## Phosphorylation sites in mouse Ba/F3 JAK2 V617F cells treated with signalling pathway inhibitors (rows 1–216 of 3031)

Mouse Ba/F3 pro-B cells expressing the constitutively active JAK2 V617F mutant, a driver of myeloproliferative neoplasms, were exposed to vehicle or to small-molecule inhibitors of AKT, c-JUN signalling, MEK, mTOR, p38 MAP kinase, PI3K or JAK1/2 (ruxolitinib). Comparing the phosphoproteome across treatments shows which phosphorylation events depend on each branch downstream of mutant JAK2. Phosphopeptides were enriched before label-free mass spectrometry.

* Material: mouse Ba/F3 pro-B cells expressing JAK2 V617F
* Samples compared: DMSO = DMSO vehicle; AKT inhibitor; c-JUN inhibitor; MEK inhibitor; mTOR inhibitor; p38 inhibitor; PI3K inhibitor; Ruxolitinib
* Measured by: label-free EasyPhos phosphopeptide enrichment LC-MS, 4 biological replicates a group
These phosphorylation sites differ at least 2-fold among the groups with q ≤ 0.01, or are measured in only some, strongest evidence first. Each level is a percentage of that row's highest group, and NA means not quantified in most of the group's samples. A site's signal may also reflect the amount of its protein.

Gene	Residue	Accession	Protein	DMSO	AKT inhibitor	c-JUN inhibitor	MEK inhibitor	mTOR inhibitor	p38 inhibitor	PI3K inhibitor	Ruxolitinib
Bloc1s3	S61	Q5U5M8	Biogenesis of lysosome-related organelles complex 1 subunit 3	77	NA	90	73	90	<1	100	97
Rps6	S236	P62754	Small ribosomal subunit protein eS6	98	47	6	65	NA	100	2	16
Nelfe	S51	P19426	Negative elongation factor E	42	47	100	17	50	4	68	58
Svil	S220	Q8K4L3	Supervillin	30	42	88	8	44	5	100	55
Sash3	S142	Q8K352	SAM and SH3 domain-containing protein 3	48	58	100	17	60	4	56	62
Mapk14	T180 and/or Y182	P47811	Mitogen-activated protein kinase 14	27	43	100	6	39	6	89	67
Mtdh	S297	Q80WJ7	Protein LYRIC	48	53	100	17	53	5	78	100
Ubash3b	S366	Q8BGG7	Ubiquitin-associated and SH3 domain-containing protein B	43	46	56	17	33	4	100	79
Trrap	S775	Q80YV3	Transformation/transcription domain-associated protein	31	42	100	12	51	4	68	51
Tbc1d5	S578	Q80XQ2	TBC1 domain family member 5	100	80	65	72	84	77	54	5
Larp1	S743	Q6ZQ58	La-related protein 1	73	38	23	100	5	85	4	24
Cenpe	S2426	Q6RT24	Centromere-associated protein E	35	48	100	9	47	6	89	80
Pnn	S66	O35691	Pinin	56	54	100	18	47	9	90	80
Incenp	S284	Q9WU62	Inner centromere protein	86	100	7	67	71	96	53	75
Mideas	T696	E9Q2I4	Mitotic deacetylase associated SANT domain protein	53	79	100	6	68	NA	71	80
Fbxo42	S488	Q6PDJ6	F-box only protein 42	NA	NA	<1	NA	NA	100	90	NA
Mideas	T707	E9Q2I4	Mitotic deacetylase associated SANT domain protein	52	72	100	8	64	NA	74	73
Mki67	S498	E9PVX6	Proliferation marker protein Ki-67	93	88	4	81	92	100	94	79
Numa1	S1974	E9Q7G0	Nuclear mitotic apparatus protein 1	69	63	17	85	43	100	7	14
Tjp2	S960	Q9Z0U1	Tight junction protein 2	94	3	NA	100	80	77	75	NA
Dock10	S1318	Q8BZN6	Dedicator of cytokinesis protein 10	62	40	10	18	53	100	27	26
Mybbp1a	S1329	Q7TPV4	Myb-binding protein 1A	45	32	5	43	59	48	100	58
Eif4b	S425	Q8BGD9	Eukaryotic translation initiation factor 4B	96	66	9	100	48	66	26	50
Yy1	S120	Q00899	Transcriptional repressor protein YY1	32	34	100	44	57	39	6	39
Larp1	S751	Q6ZQ58	La-related protein 1	90	41	25	100	31	84	9	17
Rad18	S103	Q9QXK2	E3 ubiquitin-protein ligase RAD18	69	84	49	12	100	81	56	38
Rad18	S99	Q9QXK2	E3 ubiquitin-protein ligase RAD18	70	84	49	12	100	81	56	38
Phf10	S296 and/or S300	Q9D8M7	PHD finger protein 10	93	2	52	100	60	80	55	NA
Med24	S860	Q99K74	Mediator of RNA polymerase II transcription subunit 24	29	44	100	15	44	7	74	45
Prrc2a	S764	Q7TSC1	Protein PRRC2A	100	95	13	85	81	48	39	71
Atf2	S44	P16951	Cyclic AMP-dependent transcription factor ATF-2	42	35	72	11	42	NA	100	94
Homer3	S159	Q99JP6	Homer protein homolog 3	57	93	54	30	66	12	100	77
Dock5	S1765	B2RY04	Dedicator of cytokinesis protein 5	80	54	39	74	100	76	17	31
Vcf1	S64	A2A6P4	VCP nuclear cofactor family member 1	77	96	49	100	91	91	62	13
Fnbp4	S472	Q6ZQ03	Formin-binding protein 4	5	27	36	1	31	NA	100	2
Map3k7	S375	Q62073	Mitogen-activated protein kinase kinase kinase 7	15	7	NA	100	8	4	NA	7
Atf7	S44	Q8R0S1	Cyclic AMP-dependent transcription factor ATF-7	38	43	71	12	46	NA	100	83
Baz1b	S189	Q9Z277	Tyrosine-protein kinase BAZ1B	57	76	NA	66	NA	100	5	72
Shank3	S1163	Q4ACU6	SH3 and multiple ankyrin repeat domains protein 3	56	77	100	59	73	16	100	47
Dock10	S1322	Q8BZN6	Dedicator of cytokinesis protein 10	66	41	10	18	54	100	27	27
Svil	S227	Q8K4L3	Supervillin	41	51	92	17	54	19	100	59
Dock5	S1832	B2RY04	Dedicator of cytokinesis protein 5	85	68	21	100	87	97	10	36
Tpr	S2223	F6ZDS4	Nucleoprotein TPR	92	32	100	11	69	70	98	71
Psen2	S25	Q61144	Presenilin-2	47	100	12	27	75	56	34	96
Champ1	S421	Q8K327	Chromosome alignment-maintaining phosphoprotein 1	NA	7	69	60	100	NA	12	11
Eif4ebp1	S2	Q60876	Eukaryotic translation initiation factor 4E-binding protein 1	77	47	19	100	12	93	NA	37
Stk10	S449 and/or S453 and/or S454	O55098	Serine/threonine-protein kinase 10	70	100	22	29	83	82	6	49
Rhbdf2	S295	Q80WQ6	Inactive rhomboid protein 2	64	64	100	11	62	22	66	64
Bin2	T378	D3Z6Q9	Bridging integrator 2	100	88	51	97	88	15	97	84
Incenp	S91 and/or S94	Q9WU62	Inner centromere protein	5	24	NA	11	9	27	100	12
Atrx	S1041	Q61687	Transcriptional regulator ATRX	17	18	100	22	58	20	25	14
Cep350	S2219	E9Q309	Centrosome-associated protein 350	2	72	NA	1	91	86	100	NA
Irf2bp2	T375	E9Q1P8	Interferon regulatory factor 2-binding protein 2	26	24	100	9	28	NA	58	NA
Ubr5	S1543	Q80TP3	E3 ubiquitin-protein ligase UBR5	4	25	100	NA	75	24	28	NA
Shank3	S1159	Q4ACU6	SH3 and multiple ankyrin repeat domains protein 3	59	73	100	56	76	18	96	45
Nelfa	T277	Q8BG30	Negative elongation factor A	24	30	100	12	49	13	53	33
Stmn1	S16	P54227	Stathmin	93	63	7	54	100	73	70	73
Rhbdf2	S298	Q80WQ6	Inactive rhomboid protein 2	64	65	100	12	63	22	67	64
Abl2	S822	Q4JIM5	Tyrosine-protein kinase ABL2	43	48	51	25	38	13	100	87
Srgap2	S990	Q91Z67	SLIT-ROBO Rho GTPase-activating protein 2	64	82	53	19	100	70	57	34
Gigyf2	S30	Q6Y7W8	GRB10-interacting GYF protein 2	71	43	22	30	73	100	33	21
Mki67	S1723	E9PVX6	Proliferation marker protein Ki-67	57	83	9	53	100	93	99	66
Nup98	S673	Q6PFD9	Nuclear pore complex protein Nup98-Nup96	100	11	11	77	18	8	14	71
Mapk1	T183 and/or Y185	P63085	Mitogen-activated protein kinase 1	44	32	NA	NA	39	100	12	NA
Srsf10	S160	Q9R0U0	Serine/arginine-rich splicing factor 10	18	23	13	41	28	30	100	12
Edc4	S727	Q3UJB9	Enhancer of mRNA-decapping protein 4	100	33	26	92	38	52	20	46
Patl1	S184	Q3TC46	Protein PAT1 homolog 1	78	38	26	100	14	83	13	34
Dnajc2	S49	P54103	DnaJ homolog subfamily C member 2	66	70	22	81	9	100	29	51
Mki67	S503	E9PVX6	Proliferation marker protein Ki-67	88	62	5	81	98	80	100	74
Lmnb1	S24	P14733	Lamin-B1	64	54	5	66	76	68	100	73
Prkra	S18	Q9WTX2	Interferon-inducible double-stranded RNA-dependent protein kinase activator A	41	44	100	32	63	19	65	54
Foxk2	S415	Q3UCQ1	Forkhead box protein K2	35	49	100	32	60	17	43	33
Ints6	S800	Q6PCM2	Integrator complex subunit 6	70	75	69	23	27	13	100	98
Mybbp1a	S1303	Q7TPV4	Myb-binding protein 1A	100	55	18	81	62	61	67	83
Lsm14a	S192	Q8K2F8	Protein LSM14 homolog A	98	44	42	49	61	76	14	100
Spns3	S507	Q9D232	Protein spinster homolog 3	81	87	NA	100	90	43	NA	6
Fbl	S130	P35550	rRNA 2'-O-methyltransferase fibrillarin	20	21	100	24	60	18	19	17
Tcof1	S1021	O08784	Treacle protein	89	78	97	59	19	95	40	100
Rbmxl1	S186	Q91VM5	RNA binding motif protein, X-linked-like-1	92	63	16	66	62	100	67	NA
Plekhg3	S762	Q4VAC9	Pleckstrin homology domain-containing family G member 3	12	56	85	60	72	48	100	13
Ilf3	S482	Q9Z1X4	Interleukin enhancer-binding factor 3	100	7	3	39	4	8	7	65
Plekhg3	S759	Q4VAC9	Pleckstrin homology domain-containing family G member 3	15	49	89	64	77	51	100	15
Top2a	S1373	Q01320	DNA topoisomerase 2-alpha	37	50	23	22	41	12	57	100
Herc1	S2704	E9PZP8	HECT-type E3 ubiquitin transferase	20	40	46	26	45	43	100	34
Pcif1	S144	P59114	mRNA (2'-O-methyladenosine-N(6)-)-methyltransferase	43	57	100	8	60	12	45	54
Samsn1	S41	P57725	SAM domain-containing protein SAMSN-1	78	48	14	100	14	75	45	63
Araf	S255	P04627	Serine/threonine-protein kinase A-Raf	4	9	44	100	NA	10	43	NA
Abl2	S819	Q4JIM5	Tyrosine-protein kinase ABL2	41	33	51	21	38	12	100	77
Top2a	S1370	Q01320	DNA topoisomerase 2-alpha	39	54	24	24	44	13	61	100
Dync1li1	T513	Q8R1Q8	Cytoplasmic dynein 1 light intermediate chain 1	50	76	67	9	100	65	43	32
Ahctf1	T1210	Q8CJF7	Protein ELYS	60	82	23	71	100	10	14	13
Ampd2	S45	Q9DBT5	AMP deaminase 2	51	48	76	13	49	NA	76	100
Rhbdf2	S60	Q80WQ6	Inactive rhomboid protein 2	46	50	100	15	51	NA	64	36
Gripap1	S657	Q8VD04	GRIP1-associated protein 1	38	100	61	18	84	70	62	75
Ankrd11	S1799	E9Q4F7	Ankyrin repeat domain-containing protein 11	32	36	100	7	34	NA	41	37
Rcsd1	S179	Q3UZA1	CapZ-interacting protein	40	54	100	33	49	19	80	69
Uhrf1	S76	Q8VDF2	E3 ubiquitin-protein ligase UHRF1	68	100	10	51	72	83	72	48
Kmt2b	T953	O08550	Histone-lysine N-methyltransferase 2B	NA	NA	55	NA	100	6	14	NA
Stmn1	S25	P54227	Stathmin	71	62	11	44	100	67	61	56
Hnrnpu	S247	Q8VEK3	Heterogeneous nuclear ribonucleoprotein U	28	8	9	100	8	18	8	20
Rps6kb2	S423	Q9Z1M4	Ribosomal protein S6 kinase beta-2	89	61	83	15	90	81	79	100
Rif1	S1565	Q6PR54	Telomere-associated protein RIF1	25	44	100	20	67	28	36	30
Ampd2	S113	Q9DBT5	AMP deaminase 2	70	71	100	25	42	12	85	59
Znf592	S366	Q8BHZ4	Zinc finger protein 592	24	NA	52	36	2	81	100	77
Cdk12	S384	Q14AX6	Cyclin-dependent kinase 12	100	40	14	34	39	74	26	77
Pcif1	T150	P59114	mRNA (2'-O-methyladenosine-N(6)-)-methyltransferase	59	57	100	12	66	24	37	66
Etv6	T165	P97360	Transcription factor ETV6	39	59	100	10	85	51	48	57
Ranbp2	S1154	Q9ERU9	E3 SUMO-protein ligase RanBP2	100	42	7	83	18	33	44	67
Mcm2	S11	P97310	DNA replication licensing factor MCM2	17	80	86	80	99	91	100	90
Nolc1	S563	E9Q5C9	Nucleolar and coiled-body phosphoprotein 1	8	29	100	30	60	26	25	10
Hsp90b1	S306	P08113	Endoplasmin	38	44	97	49	100	35	27	21
Akap13	S1892	E9Q394	A-kinase anchor protein 13	92	88	63	100	86	91	7	75
Rasgrp2	S563	Q9QUG9	RAS guanyl-releasing protein 2	100	65	20	3	92	56	20	55
Tbc1d10b	S673	Q8BHL3	TBC1 domain family member 10B	63	37	32	NA	88	4	100	55
Srsf7	S216	Q8BL97	Serine/arginine-rich splicing factor 7	58	78	22	85	66	61	95	100
Chd1	S1225	P40201	Chromodomain-helicase-DNA-binding protein 1	96	65	15	NA	100	83	66	69
Foxk2	S419	Q3UCQ1	Forkhead box protein K2	44	51	100	34	60	17	43	37
Mybbp1a	S1244	Q7TPV4	Myb-binding protein 1A	68	44	6	75	70	86	100	77
Kif15	T1144	Q6P9L6	Kinesin-like protein KIF15	65	97	22	17	69	100	28	NA
Slc4a2	S442	P13808	Anion exchange protein 2	100	9	18	46	6	43	8	81
Nucks1	S58	Q80XU3	Nuclear ubiquitous casein and cyclin-dependent kinase substrate 1	100	14	8	97	6	47	6	66
Rhox5	S141	P52651	Homeobox protein Rhox5	47	57	91	24	32	10	100	NA
Tcea1	S97	P10711	Transcription elongation factor A protein 1	17	92	100	19	9	67	15	24
Cast	S303	P51125	Calpastatin	74	58	32	27	93	100	41	23
Cad	S1859	B2RQC6	Multifunctional protein CAD	78	54	31	100	25	91	25	48
Arhgap21	T1622 and/or S1624	Q6DFV3	Rho GTPase-activating protein 21	99	NA	NA	40	100	54	8	64
Rps6	S240	P62754	Small ribosomal subunit protein eS6	98	47	6	65	NA	100	2	16
Snx2	S94	Q9CWK8	Sorting nexin-2	45	100	34	16	59	33	51	50
Rreb1	S1452	Q3UH06	Ras-responsive element-binding protein 1	82	85	28	83	70	83	86	100
Zc3hav1	S344	Q3UPF5	Zinc finger CCCH-type antiviral protein 1	100	27	15	90	57	NA	NA	NA
Ptma	S2	P26350	Prothymosin alpha	54	2	100	56	70	55	51	49
Srrm2	S1577	Q8BTI8	Serine/arginine repetitive matrix protein 2	100	23	8	40	13	30	3	76
Eif4b	S422	Q8BGD9	Eukaryotic translation initiation factor 4B	90	65	22	100	48	83	34	45
Ppp2r5d	S81	Q91V89	Serine/threonine-protein phosphatase 2A 56 kDa regulatory subunit	100	97	NA	92	89	7	12	86
Setd2	S633	E9Q5F9	Histone-lysine N-methyltransferase SETD2	32	NA	82	8	70	46	100	46
Tmem245	S324	B1AZA5	Transmembrane protein 245	67	100	60	43	94	4	6	18
Cic	S1080	Q924A2	Protein capicua homolog	74	62	51	26	100	67	54	42
Sec16a	S1368	E9QAT4	Protein transport protein Sec16A	18	28	19	9	17	14	100	3
Cdk13	T1056	Q69ZA1	Cyclin-dependent kinase 13	83	NA	4	NA	100	75	NA	NA
Slc7a1	S453	Q09143	High affinity cationic amino acid transporter 1	27	87	100	32	89	39	56	40
Bcl2l13	S347	P59017	Bcl-2-like protein 13	76	40	20	60	45	36	37	100
Taf9	S149	Q8VI33	Transcription initiation factor TFIID subunit 9	38	37	100	31	57	19	42	49
Baz1b	S325	Q9Z277	Tyrosine-protein kinase BAZ1B	46	94	14	57	68	100	98	41
Scaf11	S843	E9PZM7	SR-related CTD-associated factor 11	47	5	77	100	NA	NA	21	38
Scrib	S1284	Q80U72	Protein scribble homolog	NA	94	100	21	80	61	86	NA
Clip1	S199	Q922J3	CAP-Gly domain-containing linker protein 1	83	43	NA	80	70	13	100	62
Rps6ka1	S352	P18653	Ribosomal protein S6 kinase alpha-1	83	70	30	18	93	100	33	33
Ybx3	S52	Q9JKB3	Y-box-binding protein 3	70	34	55	100	32	50	13	63
Kri1	S142	Q8VDQ9	Protein KRI1 homolog	21	14	100	33	71	10	12	16
Tsc2	S939	Q61037	Tuberin	65	16	22	100	42	52	17	31
Pxn	S126	Q8VI36	Paxillin	58	68	27	29	100	90	22	21
Ncoa3	S847	O09000	Nuclear receptor coactivator 3	41	49	100	19	47	22	78	50
Sipa1l1	S1116	Q8C0T5	Signal-induced proliferation-associated 1-like protein 1	74	48	52	22	44	11	NA	100
Clip1	S203	Q922J3	CAP-Gly domain-containing linker protein 1	86	43	NA	87	76	15	100	67
Baz1b	S345	Q9Z277	Tyrosine-protein kinase BAZ1B	47	22	66	51	37	46	19	100
Rasgrp2	S565	Q9QUG9	RAS guanyl-releasing protein 2	85	97	25	10	100	67	26	36
Hmga1	S44	P17095	High mobility group protein HMG-I/HMG-Y	73	68	71	64	29	66	45	100
Kri1	S97	Q8VDQ9	Protein KRI1 homolog	45	56	49	12	40	12	NA	100
Fam111a	S59	Q9D2L9	Serine protease FAM111A	5	4	100	70	63	45	28	17
Sik3	S1026	Q6P4S6	Serine/threonine-protein kinase SIK3	49	100	29	NA	79	71	8	79
Anp32b	S96	Q9EST5	Acidic leucine-rich nuclear phosphoprotein 32 family member B	87	100	99	25	91	94	30	72
Sipa1l1	S1547	Q8C0T5	Signal-induced proliferation-associated 1-like protein 1	78	73	19	41	100	91	66	43
Fsaf1	S67	Q8CIL4	40S small subunit processome assembly factor 1	64	82	29	19	80	100	73	49
Gm20390	T94	E9PZF0	Nucleoside diphosphate kinase	25	100	49	69	93	60	51	27
Eif5b	S114	Q05D44	Eukaryotic translation initiation factor 5B	89	71	10	100	23	94	19	69
Fryl	T1960	F8VQ05	FRY like transcription coactivator	NA	10	69	12	100	42	68	53
Herc1	S2708	E9PZP8	HECT-type E3 ubiquitin transferase	23	58	47	22	46	41	100	40
Champ1	S425	Q8K327	Chromosome alignment-maintaining phosphoprotein 1	13	12	78	62	100	21	15	17
Zc3hav1	S350	Q3UPF5	Zinc finger CCCH-type antiviral protein 1	44	NA	14	100	20	29	10	31
Arhgef2	S931	Q60875	Rho guanine nucleotide exchange factor 2	66	85	28	67	65	68	100	42
Nasp	S483	Q99MD9	Nuclear autoantigenic sperm protein	52	40	20	51	100	53	58	37
Znf687	T377	Q9D2D7	Zinc finger protein 687	51	59	100	27	60	33	93	56
H1-3	S105	P43277	Histone H1.3	55	98	100	99	79	65	33	18
Ercc5	S384	P35689	DNA excision repair protein ERCC-5	8	96	100	7	77	9	81	NA
Msl3	T409	Q9WVG9	MSL complex subunit 3	100	86	4	87	17	96	42	95
Mybbp1a	S1323	Q7TPV4	Myb-binding protein 1A	73	62	29	63	85	73	100	78
Usp9x	S590	P70398	Ubiquitin carboxyl-terminal hydrolase 9X	40	29	41	44	38	46	19	100
Hdgfl2	T204	Q3UMU9	Hepatoma-derived growth factor-related protein 2	27	34	36	29	35	30	100	66
Arhgap1	S223	Q5FWK3	Rho GTPase-activating protein 1	100	21	19	70	22	46	23	97
Rbm5	S624	Q91YE7	RNA-binding protein 5	72	84	100	72	86	84	18	90
Ralgapa1	S772	Q6GYP7	Ral GTPase-activating protein subunit alpha-1	49	25	16	100	25	39	23	38
Thoc5	T328	Q8BKT7	THO complex subunit 5 homolog	36	41	100	NA	65	22	57	64
Rictor	S1384 and/or S1387	Q6QI06	Rapamycin-insensitive companion of mTOR	66	39	23	57	100	60	21	25
Pola1	S192	P33609	DNA polymerase alpha catalytic subunit	33	100	15	61	52	52	71	21
Rsl1d1	T399	Q8BVY0	Ribosomal L1 domain-containing protein 1	51	11	NA	NA	41	44	100	47
Noc2l	S56	Q9WV70	Nucleolar complex protein 2 homolog	NA	6	44	NA	69	NA	100	NA
Nadk	S64	P58058	NAD kinase	24	61	100	28	82	33	61	48
Arhgef2	S646	Q60875	Rho guanine nucleotide exchange factor 2	40	65	100	37	63	22	74	61
Zc3hav1	S347	Q3UPF5	Zinc finger CCCH-type antiviral protein 1	NA	6	NA	100	16	NA	NA	NA
Herc1	T2699	E9PZP8	HECT-type E3 ubiquitin transferase	24	57	44	23	46	44	100	38
H1-4	T18	P43274	Histone H1.4	100	20	18	35	24	24	NA	NA
Suds3	S234	Q8BR65	Sin3 histone deacetylase corepressor complex component SDS3	66	63	54	99	57	8	7	100
Pds5a	S1300	Q6A026	Sister chromatid cohesion protein PDS5 homolog A	74	68	38	87	29	72	55	100
Ogfr	S473	Q99PG2	Opioid growth factor receptor	54	65	69	65	20	55	54	100
Atrx	S717 and/or S719	Q61687	Transcriptional regulator ATRX	72	62	46	100	67	63	20	70
Srsf10	S158	Q9R0U0	Serine/arginine-rich splicing factor 10	16	29	15	41	27	34	100	21
Usp10	S223	P52479	Ubiquitin carboxyl-terminal hydrolase 10	82	47	31	24	90	100	42	32
Eif3b	S120	Q8JZQ9	Eukaryotic translation initiation factor 3 subunit B	22	21	100	26	54	28	26	24
Ndrg1	S330	Q62433	Protein NDRG1	100	70	40	58	60	51	22	44
Stmn1	S63	P54227	Stathmin	12	41	54	29	100	60	35	8
Smap	S145	Q9R0P4	Small acidic protein	NA	30	NA	31	34	NA	100	9
Sf3b1	S194	Q99NB9	Splicing factor 3B subunit 1	92	57	60	100	62	79	20	33
Gsk3b	S9	Q9WV60	Glycogen synthase kinase-3 beta	48	26	32	100	52	24	27	33
Inpp5d	T964	Q9ES52	Phosphatidylinositol 3,4,5-trisphosphate 5-phosphatase 1	96	79	18	100	26	66	58	81
Dnajc2	T48	P54103	DnaJ homolog subfamily C member 2	100	38	9	71	16	41	18	19
Eif4g3	S436	Q80XI3	Eukaryotic translation initiation factor 4 gamma 3	83	NA	50	12	76	100	80	63
Ing4	S150	Q8C0D7	Inhibitor of growth protein 4	65	85	79	100	83	94	15	69
Arhgef40	S959	Q3UPH7	Rho guanine nucleotide exchange factor 40	47	17	100	22	81	58	51	15
Kif4	S788	P33174	Chromosome-associated kinesin KIF4	21	31	100	34	78	55	37	14
Ncl	T76	P09405	Nucleolin	88	51	15	85	82	73	100	69
Eif2d	S238	Q61211	Eukaryotic translation initiation factor 2D	59	57	29	16	35	53	48	100
Pcf11	S490	G3X9Z4	Pre-mRNA cleavage complex 2 protein Pcf11	69	48	28	55	38	55	75	100
Gripap1	S653	Q8VD04	GRIP1-associated protein 1	21	100	58	25	89	63	61	78
Arid1a	S365	A2BH40	AT-rich interactive domain-containing protein 1A	57	15	55	61	100	73	58	45
Fam133b	S82	Q9CVI2	Protein FAM133B	71	18	NA	77	27	100	20	NA
Sumo1	S2	P63166	Small ubiquitin-related modifier 1	5	4	44	4	48	NA	100	4

Ribosomal protein S6 S236 was not detected after mTOR inhibition and is lowest after PI3K inhibition, and Larp1 S743 is lowest with the mTOR and PI3K inhibitors. A large set of sites, including the Mapk14 activation loop (T180/Y182), Nelfe S51 and Sash3 S142, is lowest with the MEK and p38 inhibitors and highest with the c-JUN inhibitor.